## Protein levels across laser-microdissected regions of a day-9 human embryo–endometrial organoid co-culture

Human embryos were grown in three dimensions together with endometrial organoids, which are self-organising cultures of uterine lining epithelium, to model implantation. At day 9 after fertilization a frozen section of one co-culture was cut by laser-capture microdissection into three regions: embryo only, organoid only, and the zone where embryo and endometrium touch. Each region was analysed by label-free proteomics. At this stage trophoblast, the embryo's placenta-forming lineage, is invading the maternal tissue.

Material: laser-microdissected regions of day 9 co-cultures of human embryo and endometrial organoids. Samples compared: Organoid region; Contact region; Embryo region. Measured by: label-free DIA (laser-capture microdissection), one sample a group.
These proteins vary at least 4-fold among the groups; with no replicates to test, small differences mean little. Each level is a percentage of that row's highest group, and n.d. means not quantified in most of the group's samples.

ANXA4 (Annexin A4) [P09525]: Organoid region = 100, Contact region = 54, Embryo region = 7; AGR2 (Anterior gradient protein 2 homolog) [O95994]: Organoid region = 100, Contact region = 85, Embryo region = 6; JUP (Junction plakoglobin) [P14923]: Organoid region = 100, Contact region = 47, Embryo region = 24; HSPB1 (Heat shock protein beta-1) [P04792]: Organoid region = 100, Contact region = 57, Embryo region = 15; SLC3A2 (Amino acid transporter heavy chain SLC3A2) [P08195]: Organoid region = 11, Contact region = 49, Embryo region = 100; C3 (Complement C3) [P01024]: Organoid region = 22, Contact region = 59, Embryo region = 100; FABP5 (Fatty acid-binding protein 5) [Q01469]: Organoid region = 100, Contact region = 14, Embryo region = 11; EIF4A1 (Eukaryotic initiation factor 4A-I) [P60842]: Organoid region = 20, Contact region = 54, Embryo region = 100; SOD2 (Superoxide dismutase [Mn], mitochondrial) [P04179]: Organoid region = 100, Contact region = 52, Embryo region = 19; IDH1 (Isocitrate dehydrogenase [NADP] cytoplasmic) [O75874]: Organoid region = 100, Contact region = 58, Embryo region = 23; VIM (Vimentin) [P08670]: Organoid region = 100, Contact region = 35, Embryo region = 10; MVP (Major vault protein) [Q14764]: Organoid region = 24, Contact region = 61, Embryo region = 100; GOLGA3 (Golgin subfamily A member 3) [Q08378]: Organoid region = 100, Contact region = 22, Embryo region = 21; CAT (Catalase) [P04040]: Organoid region = 100, Contact region = 60, Embryo region = 21; ALPG (Alkaline phosphatase, germ cell type) [P10696]: Organoid region = 19, Contact region = 100, Embryo region = 37; CAPS (Calcyphosin) [Q13938]: Organoid region = 100, Contact region = 35, Embryo region = 6; F11R (Junctional adhesion molecule A) [Q9Y624]: Organoid region = 14, Contact region = 49, Embryo region = 100; GDA (Guanine deaminase) [Q9Y2T3]: Organoid region = 100, Contact region = 64, Embryo region = 6; NCCRP1 (F-box only protein 50) [Q6ZVX7]: Organoid region = 100, Contact region = 47, Embryo region = 18; ASRGL1 (Isoaspartyl peptidase/L-asparaginase) [Q7L266]: Organoid region = 100, Contact region = 42, Embryo region = 7; RPL13A (Large ribosomal subunit protein uL13) [P40429]: Organoid region = 22, Contact region = 65, Embryo region = 100; CKAP4 (Cytoskeleton-associated protein 4) [Q07065]: Organoid region = 100, Contact region = 55, Embryo region = 15; RPL11 (Large ribosomal subunit protein uL5) [P62913]: Organoid region = 24, Contact region = 63, Embryo region = 100; GSTM3 (Glutathione S-transferase Mu 3) [P21266]: Organoid region = 100, Contact region = 31, Embryo region = 22; TGM2 (Protein-glutamine gamma-glutamyltransferase 2) [P21980]: Organoid region = 100, Contact region = 69, Embryo region = 19; CRYZ (Quinone oxidoreductase) [Q08257]: Organoid region = 100, Contact region = 46, Embryo region = 19; PODXL (Podocalyxin) [O00592]: Organoid region = 14, Contact region = 80, Embryo region = 100; ALDH1A1 (Aldehyde dehydrogenase 1A1) [P00352]: Organoid region = 100, Contact region = 11, Embryo region = 15; GGCT (Gamma-glutamylcyclotransferase) [O75223]: Organoid region = 100, Contact region = 38, Embryo region = 22.
PPL (Periplakin) [O60437]: Organoid region = 100, Contact region = 64, Embryo region = 21; HEXB (Beta-hexosaminidase subunit beta) [P07686]: Organoid region = 100, Contact region = 40, Embryo region = 21; SLC30A1 (Proton-coupled zinc antiporter SLC30A1) [Q9Y6M5]: Organoid region = n.d., Contact region = 24, Embryo region = 100; COL18A1 (Collagen alpha-1(XVIII) chain) [P39060]: Organoid region = 79, Contact region = 100, Embryo region = 6; SNU13 (NHP2-like protein 1) [P55769]: Organoid region = 21, Contact region = 46, Embryo region = 100; HADHB (Trifunctional enzyme subunit beta, mitochondrial) [P55084]: Organoid region = 100, Contact region = 53, Embryo region = 24; RPS17 (Small ribosomal subunit protein eS17) [P08708]: Organoid region = 14, Contact region = 70, Embryo region = 100; SERPINA12 (Serpin A12) [Q8IW75]: Organoid region = 100, Contact region = 35, Embryo region = 23; TMED4 (Transmembrane emp24 domain-containing protein 4) [Q7Z7H5]: Organoid region = 100, Contact region = 38, Embryo region = 21; NAT10 (RNA cytidine acetyltransferase) [Q9H0A0]: Organoid region = 21, Contact region = 44, Embryo region = 100; CADM1 (Cell adhesion molecule 1) [Q9BY67]: Organoid region = 100, Contact region = 33, Embryo region = 13; PSME1 (Proteasome activator complex subunit 1) [Q06323]: Organoid region = 100, Contact region = 54, Embryo region = 22; ANXA6 (Annexin A6) [P08133]: Organoid region = 23, Contact region = 69, Embryo region = 100.

Proteins typical of endometrial glandular epithelium, such as AGR2, ASRGL1, calcyphosin (CAPS) and annexin A4, are highest in the organoid region. The embryo region is richest in podocalyxin (PODXL), a marker of pluripotent and early embryonic cells, along with ribosomal proteins, SLC3A2 and JAM-A (F11R), consistent with fast-growing embryonic tissue. Germ-cell-type alkaline phosphatase (ALPG) peaks in the contact zone. This zone necessarily mixes maternal and embryonic cells, and each region comes from a single microdissected section.